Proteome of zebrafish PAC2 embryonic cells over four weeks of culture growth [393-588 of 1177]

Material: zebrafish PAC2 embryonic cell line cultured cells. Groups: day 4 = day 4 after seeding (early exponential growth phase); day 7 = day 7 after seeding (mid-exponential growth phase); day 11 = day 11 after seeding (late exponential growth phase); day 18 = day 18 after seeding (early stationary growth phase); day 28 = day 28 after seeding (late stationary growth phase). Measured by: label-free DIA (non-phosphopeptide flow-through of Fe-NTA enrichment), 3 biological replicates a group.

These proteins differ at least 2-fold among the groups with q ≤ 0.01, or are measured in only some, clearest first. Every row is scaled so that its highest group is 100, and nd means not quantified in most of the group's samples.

  LOC795051 Neuroblast differentiation-associated protein AHNAK-like  day 4 = 25, day 7 = 18, day 11 = 35, day 18 = 100, day 28 = 69
  baz1b Tyrosine-protein kinase BAZ1B  day 4 = 100, day 7 = 86, day 11 = 45, day 18 = 35, day 28 = 35
  stard4 StAR-related lipid transfer protein 4  day 4 = 47, day 7 = 87, day 11 = 100, day 18 = 36, day 28 = 24
  ENSBTAP00000055657  day 4 = 100, day 7 = 44, day 11 = 23, day 18 = 20, day 28 = 28
  sptlc2a serine C-palmitoyltransferase  day 4 = 100, day 7 = 84, day 11 = 55, day 18 = 28, day 28 = 29
  sbno1 Protein strawberry notch homolog 1  day 4 = 100, day 7 = 94, day 11 = 63, day 18 = 42, day 28 = 40
  edil3a EGF-like repeat and discoidin I-like domain-containing protein 3 isoform X1  day 4 = 36, day 7 = 41, day 11 = 45, day 18 = 62, day 28 = 100
  ephx2 Bifunctional epoxide hydrolase 2  day 4 = 45, day 7 = 36, day 11 = 54, day 18 = 91, day 28 = 100
  nsd2 Histone-lysine N-methyltransferase NSD2  day 4 = 95, day 7 = 100, day 11 = 46, day 18 = 22, day 28 = 25
  orc3 Origin recognition complex subunit 3  day 4 = 89, day 7 = 100, day 11 = 64, day 18 = 50, day 28 = 33
  slc25a24 Mitochondrial adenyl nucleotide antiporter SLC25A24  day 4 = 43, day 7 = 42, day 11 = 58, day 18 = 73, day 28 = 100
  ugt2b6 UDP-glucuronosyltransferase  day 4 = 43, day 7 = 33, day 11 = 41, day 18 = 74, day 28 = 100
  stat1b Signal transducer and activator of transcription  day 4 = 30, day 7 = 27, day 11 = 54, day 18 = 50, day 28 = 100
  larp1 La-related protein 1 isoform X2  day 4 = 100, day 7 = 91, day 11 = 49, day 18 = 44, day 28 = 41
  tkfc Triokinase/FMN cyclase  day 4 = 27, day 7 = 33, day 11 = 33, day 18 = 91, day 28 = 100
  nat10 RNA cytidine acetyltransferase  day 4 = 100, day 7 = 98, day 11 = 58, day 18 = 43, day 28 = 47
  ENSBTAP00000000673  day 4 = 100, day 7 = 49, day 11 = 36, day 18 = 29, day 28 = 25
  A0A8M9PT95  day 4 = 100, day 7 = 95, day 11 = 61, day 18 = 40, day 28 = 40
  sdc2 Syndecan  day 4 = 100, day 7 = 81, day 11 = nd, day 18 = nd, day 28 = 17
  egfra Receptor protein-tyrosine kinase  day 4 = 28, day 7 = 41, day 11 = 63, day 18 = 86, day 28 = 100
  mybbp1a Myb-binding protein 1A-like protein  day 4 = 100, day 7 = 94, day 11 = 66, day 18 = 44, day 28 = 42
  gk5 Glycerol kinase 5  day 4 = 96, day 7 = 100, day 11 = 59, day 18 = 41, day 28 = 29
  nt5dc2 5'-nucleotidase domain-containing 2  day 4 = 30, day 7 = 23, day 11 = 100, day 18 = 93, day 28 = 89
  slc7a5 Large neutral amino acids transporter small subunit 1  day 4 = 100, day 7 = 81, day 11 = 56, day 18 = 32, day 28 = 41
  A0A8M9QJJ8  day 4 = 94, day 7 = 100, day 11 = 74, day 18 = 39, day 28 = 31
  serpinb14 Serpin B6  day 4 = 41, day 7 = 37, day 11 = 63, day 18 = 89, day 28 = 100
  naga Alpha-galactosidase  day 4 = 28, day 7 = 25, day 11 = 36, day 18 = 56, day 28 = 100
  slc1a4 Amino acid transporter  day 4 = 100, day 7 = 64, day 11 = 48, day 18 = 25, day 28 = 45
  si:ch211-122f10.4 Carboxypeptidase  day 4 = 38, day 7 = 36, day 11 = 39, day 18 = 71, day 28 = 100
  hspa4a Heat shock 70 kDa protein 4a  day 4 = 100, day 7 = 97, day 11 = 71, day 18 = 47, day 28 = 44
  spc24 Kinetochore protein Spc24  day 4 = 100, day 7 = 95, day 11 = 55, day 18 = 25, day 28 = 30
  sp100.1 Nuclear body protein SP140-like protein isoform X1  day 4 = 90, day 7 = 100, day 11 = 76, day 18 = 26, day 28 = 19
  rrbp1b Ribosome-binding protein 1b  day 4 = 40, day 7 = 56, day 11 = 93, day 18 = 100, day 28 = 93
  spata20 Spermatogenesis-associated 20  day 4 = 47, day 7 = 36, day 11 = 73, day 18 = 86, day 28 = 100
  orc5 Origin recognition complex subunit 5  day 4 = 100, day 7 = 80, day 11 = 76, day 18 = 34, day 28 = 22
  oat Ornithine aminotransferase  day 4 = 100, day 7 = 74, day 11 = 27, day 18 = 26, day 28 = 47
  appl2 DCC-interacting protein 13-beta  day 4 = 44, day 7 = 48, day 11 = 65, day 18 = 87, day 28 = 100
  trip13 Pachytene checkpoint protein 2 homolog  day 4 = 91, day 7 = 100, day 11 = 77, day 18 = 60, day 28 = 33
  A0A8M9P595  day 4 = 38, day 7 = 40, day 11 = 76, day 18 = 100, day 28 = 93
  bckdk Protein-serine/threonine kinase  day 4 = 41, day 7 = 44, day 11 = 48, day 18 = 72, day 28 = 100
  gal3st2 Galactose-3-O-sulfotransferase 2  day 4 = 28, day 7 = 29, day 11 = 64, day 18 = 100, day 28 = 68
  aldh5a1 Succinate-semialdehyde dehydrogenase  day 4 = 36, day 7 = 37, day 11 = 49, day 18 = 78, day 28 = 100
  mrto4 Ribosome assembly factor mrt4  day 4 = 100, day 7 = 94, day 11 = 67, day 18 = 33, day 28 = 42
  gsto2 Glutathione S-transferase omega  day 4 = 29, day 7 = 35, day 11 = 47, day 18 = 60, day 28 = 100
  kank1b KN motif and ankyrin repeat domain-containing protein 1b isoform X1  day 4 = 35, day 7 = 44, day 11 = 65, day 18 = 100, day 28 = 95
  LOC564748 Leucine-rich repeat neuronal protein 4 isoform X1  day 4 = 41, day 7 = 46, day 11 = 62, day 18 = 78, day 28 = 100
  tlcd4b TLC domain-containing protein 4-B  day 4 = nd, day 7 = nd, day 11 = 27, day 18 = 71, day 28 = 100
  slc29a1a Equilibrative nucleoside transporter 1a isoform X1  day 4 = 92, day 7 = 100, day 11 = 68, day 18 = 41, day 28 = 32
  fhl2a Four and a half LIM domains 2a  day 4 = 35, day 7 = 16, day 11 = 31, day 18 = 47, day 28 = 100
  osbpl3b Oxysterol-binding protein  day 4 = 100, day 7 = 94, day 11 = 66, day 18 = 43, day 28 = 34
  si:rp71-36a1.3 Uncharacterized protein si:rp71-36a1.3  day 4 = 44, day 7 = 44, day 11 = 62, day 18 = 84, day 28 = 100
  thbs1b Thrombospondin-1  day 4 = 36, day 7 = 32, day 11 = 42, day 18 = 68, day 28 = 100
  tmcc3 Transmembrane and coiled-coil domain family 3  day 4 = 45, day 7 = 37, day 11 = 58, day 18 = 100, day 28 = 97
  aacs Acetoacetyl-CoA synthetase  day 4 = 100, day 7 = 81, day 11 = 79, day 18 = 51, day 28 = 41
  yrdc Threonylcarbamoyl-AMP synthase  day 4 = 100, day 7 = 79, day 11 = 50, day 18 = 36, day 28 = 33
  abt1 Activator of basal transcription 1  day 4 = 100, day 7 = 94, day 11 = 62, day 18 = 41, day 28 = 39
  limch1b LIM and calponin homology domains 1b  day 4 = 29, day 7 = 26, day 11 = 37, day 18 = 86, day 28 = 100
  serpina10a Serpin peptidase inhibitor, clade A (Alpha-1 antiproteinase, antitrypsin), member 10a precursor  day 4 = 35, day 7 = 40, day 11 = 72, day 18 = 89, day 28 = 100
  elovl2 Elongation of very long chain fatty acids protein 2  day 4 = 100, day 7 = 85, day 11 = 69, day 18 = 33, day 28 = 37
  cenpi Centromere protein I  day 4 = 100, day 7 = 91, day 11 = 49, day 18 = 25, day 28 = 31
  mthfr Methylenetetrahydrofolate reductase (NADPH)  day 4 = 100, day 7 = 79, day 11 = 47, day 18 = 36, day 28 = 39
  noa1 Nitric oxide-associated 1  day 4 = 100, day 7 = 84, day 11 = 47, day 18 = 35, day 28 = 41
  rif1 Telomere-associated protein RIF1 isoform X2  day 4 = 100, day 7 = 88, day 11 = 70, day 18 = 44, day 28 = 37
  rfc3 Replication factor C subunit 3  day 4 = 100, day 7 = 85, day 11 = 72, day 18 = 41, day 28 = 36
  psmb10 Proteasome subunit beta  day 4 = 47, day 7 = 33, day 11 = 45, day 18 = 100, day 28 = 99
  rimklb Beta-citrylglutamate synthase B  day 4 = 95, day 7 = 100, day 11 = 64, day 18 = 58, day 28 = 34
  elac2 Zinc phosphodiesterase ELAC protein 2  day 4 = 100, day 7 = 94, day 11 = 65, day 18 = 43, day 28 = 43
  A0A8M9PU63  day 4 = 34, day 7 = 31, day 11 = 56, day 18 = 77, day 28 = 100
  dcaf8 DDB1 and CUL4-associated factor 8  day 4 = 33, day 7 = 47, day 11 = 84, day 18 = 100, day 28 = 80
  A0A8N7UTJ9  day 4 = 40, day 7 = 39, day 11 = 50, day 18 = 86, day 28 = 100
  A0A8M1PRT4  day 4 = 100, day 7 = 71, day 11 = 51, day 18 = 25, day 28 = 31
  zmp:0000000624 Protein cholesin isoform X1  day 4 = 57, day 7 = 100, day 11 = 54, day 18 = 32, day 28 = 31
  dus2 Dihydrouridine synthase 2  day 4 = 95, day 7 = 100, day 11 = 68, day 18 = 44, day 28 = 39
  orc2 Origin recognition complex subunit 2  day 4 = 98, day 7 = 100, day 11 = 64, day 18 = 45, day 28 = 36
  aox6 Aldehyde oxidase 6  day 4 = 30, day 7 = 41, day 11 = 62, day 18 = 86, day 28 = 100
  ddx27 RNA helicase  day 4 = 100, day 7 = 98, day 11 = 70, day 18 = 44, day 28 = 43
  A0A8M9PCW9  day 4 = 100, day 7 = 88, day 11 = 52, day 18 = 49, day 28 = 33
  lnpep Leucyl-cystinyl aminopeptidase  day 4 = 42, day 7 = 46, day 11 = 73, day 18 = 100, day 28 = 97
  si:ch211-126j24.1 Si:ch211-126j24.1  day 4 = 35, day 7 = 24, day 11 = 45, day 18 = 70, day 28 = 100
  LOC100002591 GTPase IMAP family member 9  day 4 = 32, day 7 = 32, day 11 = 59, day 18 = 58, day 28 = 100
  fbp1a Fructose-1,6-bisphosphatase 1  day 4 = 59, day 7 = 36, day 11 = 45, day 18 = 76, day 28 = 100
  pcdh1gb2 Protocadherin cluster 1 gamma 5  day 4 = 39, day 7 = 46, day 11 = 54, day 18 = 70, day 28 = 100
  wdr45 WD repeat domain phosphoinositide-interacting protein 4  day 4 = 43, day 7 = 39, day 11 = 63, day 18 = 98, day 28 = 100
  fabp3 Fatty acid-binding protein 3, muscle and heart  day 4 = 100, day 7 = 82, day 11 = 83, day 18 = 70, day 28 = 41
  ubr7 Putative E3 ubiquitin-protein ligase UBR7  day 4 = 94, day 7 = 100, day 11 = 66, day 18 = 38, day 28 = 32
  cnn2 Calponin  day 4 = 100, day 7 = 73, day 11 = 40, day 18 = 59, day 28 = 63
  ENSBTAP00000022763  day 4 = 100, day 7 = 55, day 11 = 34, day 18 = 27, day 28 = 24
  tubb6 Tubulin beta chain  day 4 = 100, day 7 = 92, day 11 = 63, day 18 = 45, day 28 = 36
  arsa Arylsulfatase A  day 4 = 29, day 7 = 31, day 11 = 43, day 18 = 75, day 28 = 100
  gstp1.2 Glutathione S-transferase  day 4 = 43, day 7 = 25, day 11 = 58, day 18 = 64, day 28 = 100
  slc29a2 Equilibrative nucleoside transporter 2  day 4 = 100, day 7 = 67, day 11 = 34, day 18 = 19, day 28 = 26
  h1-0 H1.0 linker histone  day 4 = 37, day 7 = 45, day 11 = 47, day 18 = 78, day 28 = 100
  slc2a1b Solute carrier family 2 member 1b  day 4 = 84, day 7 = 100, day 11 = 28, day 18 = 34, day 28 = 46
  ada2a Adenosine deaminase 2-A  day 4 = 14, day 7 = 17, day 11 = 31, day 18 = 72, day 28 = 100
  A0A8M6Z9Q6  day 4 = 42, day 7 = 42, day 11 = 70, day 18 = 100, day 28 = 100
  dimt1l rRNA adenine N(6)-methyltransferase  day 4 = 100, day 7 = 90, day 11 = 40, day 18 = 32, day 28 = 36
  tmem38b Trimeric intracellular cation channel type B  day 4 = 45, day 7 = 35, day 11 = 60, day 18 = 100, day 28 = 100
  itpk1b Inositol-tetrakisphosphate 1-kinase  day 4 = 100, day 7 = 80, day 11 = 46, day 18 = 37, day 28 = 35
  cdk6 cyclin-dependent kinase  day 4 = 93, day 7 = 100, day 11 = 68, day 18 = 44, day 28 = 37
  cd9r Tetraspanin  day 4 = 14, day 7 = 25, day 11 = 58, day 18 = 35, day 28 = 100
  lipf Lipase  day 4 = 35, day 7 = 31, day 11 = 35, day 18 = 64, day 28 = 100
  crtap Cartilage associated protein  day 4 = 33, day 7 = 36, day 11 = 55, day 18 = 82, day 28 = 100
  nol11 Nucleolar protein 11-like  day 4 = 100, day 7 = 90, day 11 = 60, day 18 = 48, day 28 = 43
  sesn1 Sestrin-1 isoform X1  day 4 = 29, day 7 = 21, day 11 = 42, day 18 = 80, day 28 = 100
  tox Thymocyte selection-associated high mobility group box  day 4 = 31, day 7 = 39, day 11 = 65, day 18 = 100, day 28 = 90
  g3bp1 Ras GTPase-activating protein-binding protein 1 isoform X1  day 4 = 100, day 7 = 86, day 11 = 51, day 18 = 45, day 28 = 43
  ddx49 Probable ATP-dependent RNA helicase DDX49  day 4 = 100, day 7 = 87, day 11 = 60, day 18 = 37, day 28 = 31
  phax Phosphorylated adapter RNA export protein  day 4 = 100, day 7 = 79, day 11 = 75, day 18 = 50, day 28 = 39
  dhx37 Activating signal cointegrator 1 complex subunit 3  day 4 = 100, day 7 = 85, day 11 = 54, day 18 = 43, day 28 = 34
  nfatc1 Nuclear factor of activated T-cells calcineurin-dependent 1  day 4 = 100, day 7 = 83, day 11 = 69, day 18 = 46, day 28 = 36
  ccn5 WNT1 inducible signaling pathway protein 2  day 4 = 89, day 7 = 100, day 11 = 62, day 18 = 31, day 28 = 21
  topbp1 DNA topoisomerase 2-binding protein 1  day 4 = 100, day 7 = 99, day 11 = 73, day 18 = 37, day 28 = 31
  thumpd1 THUMP domain-containing protein 1  day 4 = 100, day 7 = 73, day 11 = 61, day 18 = 35, day 28 = 32
  pcmtd2b Protein-L-isoaspartate O-methyltransferase domain-containing protein 2  day 4 = nd, day 7 = 34, day 11 = 80, day 18 = 100, day 28 = 88
  unc93b1 Protein unc-93 homolog B1  day 4 = 47, day 7 = 42, day 11 = 49, day 18 = 74, day 28 = 100
  si:dkey-98f17.5 Si:dkey-98f17.5  day 4 = 37, day 7 = 45, day 11 = 59, day 18 = 86, day 28 = 100
  A0A8M9QD95  day 4 = 45, day 7 = 55, day 11 = 81, day 18 = 100, day 28 = 93
  si:dkey-238c7.16 Novel protein  day 4 = 38, day 7 = 40, day 11 = 44, day 18 = 82, day 28 = 100
  tep1 Telomerase protein component 1  day 4 = 45, day 7 = 36, day 11 = 58, day 18 = 95, day 28 = 100
  hspa9 Stress-70 protein, mitochondrial  day 4 = 100, day 7 = 87, day 11 = 60, day 18 = 46, day 28 = 50
  gpsm1b AGS3  day 4 = 42, day 7 = 47, day 11 = 61, day 18 = 84, day 28 = 100
  tenm3 Teneurin-3  day 4 = 47, day 7 = 43, day 11 = 58, day 18 = 100, day 28 = 98
  qtrt1 Queuine tRNA-ribosyltransferase catalytic subunit 1  day 4 = 100, day 7 = 84, day 11 = 59, day 18 = 40, day 28 = 38
  helb DNA helicase B  day 4 = 100, day 7 = 64, day 11 = 55, day 18 = 28, day 28 = 32
  hpse2 Inactive heparanase-2 isoform X1  day 4 = 100, day 7 = 80, day 11 = 41, day 18 = 26, day 28 = 22
  wdr55 WD repeat-containing protein 55  day 4 = 100, day 7 = 78, day 11 = 52, day 18 = 44, day 28 = 41
  npm1a Nucleophosmin  day 4 = 100, day 7 = 77, day 11 = 53, day 18 = 29, day 28 = 22
  myo10l3 Unconventional myosin-X isoform X1  day 4 = 100, day 7 = 73, day 11 = 54, day 18 = 26, day 28 = nd
  pafah1b2 Platelet-activating factor acetylhydrolase IB subunit alpha2  day 4 = 41, day 7 = 43, day 11 = 54, day 18 = 76, day 28 = 100
  kidins220b Kinase D-interacting substrate of 220 kDa B  day 4 = 38, day 7 = 49, day 11 = 80, day 18 = 95, day 28 = 100
  rnf114 E3 ubiquitin-protein ligase RNF114  day 4 = 32, day 7 = 52, day 11 = 82, day 18 = 73, day 28 = 100
  gstk1 Glutathione S-transferase kappa  day 4 = 38, day 7 = 42, day 11 = 48, day 18 = 68, day 28 = 100
  A0A8M6YTY8  day 4 = 100, day 7 = 86, day 11 = 63, day 18 = 49, day 28 = 39
  alg6 Alpha-1,3-glucosyltransferase  day 4 = 37, day 7 = 49, day 11 = 69, day 18 = 92, day 28 = 100
  sec23b Protein transport protein SEC23  day 4 = 100, day 7 = 94, day 11 = 76, day 18 = 47, day 28 = 41
  lima1b Uncharacterized protein lima1b isoform X1  day 4 = 27, day 7 = 35, day 11 = 66, day 18 = 100, day 28 = 84
  fn1b Fibronectin  day 4 = 15, day 7 = nd, day 11 = 16, day 18 = 58, day 28 = 100
  prr36b Uncharacterized protein prr36b  day 4 = 99, day 7 = 100, day 11 = 89, day 18 = 57, day 28 = 40
  igfbp3 Insulin-like growth factor-binding protein 3  day 4 = 85, day 7 = 100, day 11 = 70, day 18 = 55, day 28 = 30
  nifk MKI67 FHA domain-interacting nucleolar phosphoprotein  day 4 = 100, day 7 = 95, day 11 = 61, day 18 = 41, day 28 = 39
  prim1 DNA primase  day 4 = 100, day 7 = 89, day 11 = 40, day 18 = 32, day 28 = 30
  A0A8M2B8M9  day 4 = 39, day 7 = 50, day 11 = 64, day 18 = 78, day 28 = 100
  plbd2 Phospholipase B-like  day 4 = 37, day 7 = 40, day 11 = 47, day 18 = 69, day 28 = 100
  bub1ba Mitotic checkpoint serine/threonine-protein kinase BUB1 beta isoform X2  day 4 = 100, day 7 = 89, day 11 = 70, day 18 = 48, day 28 = 33
  setd6 N-lysine methyltransferase setd6  day 4 = 91, day 7 = 100, day 11 = 70, day 18 = 43, day 28 = 32
  LOC558721 Uncharacterized protein  day 4 = 47, day 7 = 29, day 11 = 23, day 18 = 51, day 28 = 100
  ube2r2 E2 ubiquitin-conjugating enzyme  day 4 = 44, day 7 = 45, day 11 = 64, day 18 = 100, day 28 = 92
  syncripl Synaptotagmin binding, cytoplasmic RNA interacting protein, like isoform X3  day 4 = 100, day 7 = 92, day 11 = 80, day 18 = 53, day 28 = 42
  A0A8M9Q909  day 4 = 44, day 7 = 34, day 11 = 26, day 18 = 56, day 28 = 100
  pctp Phosphatidylcholine transfer protein  day 4 = 93, day 7 = 100, day 11 = 84, day 18 = 61, day 28 = 42
  pole3 DNA polymerase epsilon subunit 3  day 4 = 72, day 7 = 100, day 11 = 78, day 18 = 47, day 28 = 37
  lima1a Cytoskeleton-associated LIM domain protein  day 4 = 44, day 7 = 45, day 11 = 59, day 18 = 82, day 28 = 100
  plat Plasminogen activator  day 4 = 100, day 7 = 72, day 11 = 36, day 18 = 32, day 28 = 22
  zgc:110158 Uncharacterized protein LOC553590 isoform 1  day 4 = 29, day 7 = 76, day 11 = 100, day 18 = 96, day 28 = 89
  ppip5k1a Inositol hexakisphosphate and diphosphoinositol-pentakisphosphate kinase  day 4 = 43, day 7 = 43, day 11 = 77, day 18 = 100, day 28 = 90
  sorbs3 Vinexin  day 4 = 42, day 7 = 46, day 11 = 75, day 18 = 100, day 28 = 89
  myo1d Unconventional myosin-Id  day 4 = 100, day 7 = 86, day 11 = 61, day 18 = 44, day 28 = 48
  fbln1 Fibulin-1  day 4 = nd, day 7 = nd, day 11 = 29, day 18 = 63, day 28 = 100
  utp18 U3 small nucleolar RNA-associated protein 18 homolog  day 4 = 100, day 7 = 95, day 11 = 55, day 18 = 47, day 28 = 45
  hnrnph1 Heterogeneous nuclear ribonucleoprotein H isoform X1  day 4 = 41, day 7 = 28, day 11 = 55, day 18 = 84, day 28 = 100
  ecm1b Extracellular matrix protein 1b  day 4 = 36, day 7 = 49, day 11 = 50, day 18 = 87, day 28 = 100
  pde4d Phosphodiesterase  day 4 = 33, day 7 = 24, day 11 = 42, day 18 = 100, day 28 = 83
  slc43a1a Solute carrier family 43 member 1a  day 4 = 95, day 7 = 100, day 11 = 61, day 18 = 43, day 28 = 46
  nufip1 Nuclear fragile X mental retardation-interacting protein 1  day 4 = 100, day 7 = 84, day 11 = 53, day 18 = 44, day 28 = 42
  nrp2a Neuropilin  day 4 = 45, day 7 = 46, day 11 = 49, day 18 = 84, day 28 = 100
  ddx5 RNA helicase  day 4 = 100, day 7 = 92, day 11 = 61, day 18 = 47, day 28 = 46
  ephx1 Epoxide hydrolase  day 4 = 49, day 7 = 47, day 11 = 65, day 18 = 90, day 28 = 100
  A0A8M9PZB2  day 4 = 100, day 7 = 95, day 11 = 45, day 18 = 25, day 28 = 32
  A0A8M3BDW6  day 4 = 44, day 7 = 50, day 11 = 64, day 18 = 87, day 28 = 100
  rrp1 Ribosomal RNA processing protein 1 homolog A  day 4 = 86, day 7 = 100, day 11 = 53, day 18 = 43, day 28 = 34
  coro7 Coronin  day 4 = 48, day 7 = 44, day 11 = 45, day 18 = 80, day 28 = 100
  abat 4-aminobutyrate aminotransferase, mitochondrial  day 4 = 41, day 7 = 40, day 11 = 61, day 18 = 95, day 28 = 100
  sdk1a Protein sidekick-1 isoform X2  day 4 = 42, day 7 = 42, day 11 = 50, day 18 = 85, day 28 = 100
  ENSBTAP00000009564  day 4 = 100, day 7 = 69, day 11 = 34, day 18 = 30, day 28 = 26
  krt8 Keratin, type II cytoskeletal 8  day 4 = 46, day 7 = 47, day 11 = 55, day 18 = 90, day 28 = 100
  LOC103908669 Uncharacterized protein isoform X1  day 4 = 38, day 7 = 38, day 11 = 37, day 18 = 74, day 28 = 100
  ech1 Delta(3,5)-Delta(2,4)-dienoyl-CoA isomerase, mitochondrial  day 4 = 49, day 7 = 48, day 11 = 62, day 18 = 91, day 28 = 100
  ttc38 Tetratricopeptide repeat protein 38  day 4 = 32, day 7 = 26, day 11 = 36, day 18 = 88, day 28 = 100
  asah1b Acid ceramidase  day 4 = 33, day 7 = 46, day 11 = 50, day 18 = 78, day 28 = 100
  sap30bp SAP30-binding protein  day 4 = 100, day 7 = 81, day 11 = 54, day 18 = 40, day 28 = 44
  flvcr1 Choline/ethanolamine transporter FLVCR1  day 4 = 87, day 7 = 100, day 11 = 63, day 18 = 37, day 28 = 43
  wipf1b WAS/WASL-interacting protein family member 1  day 4 = 27, day 7 = 34, day 11 = 78, day 18 = 100, day 28 = 69
  pus10 tRNA pseudouridine synthase Pus10  day 4 = 100, day 7 = 90, day 11 = 76, day 18 = 51, day 28 = 35
  slc38a10 Solute carrier family 38 member 10 isoform X2  day 4 = 42, day 7 = 47, day 11 = 55, day 18 = 95, day 28 = 100
  trio Triple functional domain protein  day 4 = 100, day 7 = 85, day 11 = 63, day 18 = 45, day 28 = 49
  crtc3 CREB-regulated transcription coactivator 3 isoform X1  day 4 = 26, day 7 = 33, day 11 = 46, day 18 = 100, day 28 = 68
  ifi44a1 Interferon-induced protein 44-like  day 4 = 25, day 7 = 35, day 11 = 84, day 18 = 80, day 28 = 100
  dhrs13a.3 Zgc:101719  day 4 = 50, day 7 = 39, day 11 = 60, day 18 = 82, day 28 = 100
  A0A8M6YW17  day 4 = 37, day 7 = 29, day 11 = 39, day 18 = 63, day 28 = 100
  mri1 Methylthioribose-1-phosphate isomerase  day 4 = 47, day 7 = 45, day 11 = 45, day 18 = 73, day 28 = 100
  rbl1 Retinoblastoma-like protein 1  day 4 = 100, day 7 = 99, day 11 = 60, day 18 = 39, day 28 = 32
  nvl Nuclear VCP-like  day 4 = 100, day 7 = 91, day 11 = 60, day 18 = 47, day 28 = 45
  hnrnph3 Heterogeneous nuclear ribonucleoprotein H3 (2H9)  day 4 = 25, day 7 = 32, day 11 = 43, day 18 = 100, day 28 = 88
  cdh2 Cadherin-2  day 4 = 40, day 7 = 62, day 11 = 98, day 18 = 100, day 28 = 92
  pxna Paxillin  day 4 = 100, day 7 = 96, day 11 = 74, day 18 = 49, day 28 = 44
  ctps1a CTP synthase  day 4 = 100, day 7 = 97, day 11 = 74, day 18 = 56, day 28 = 48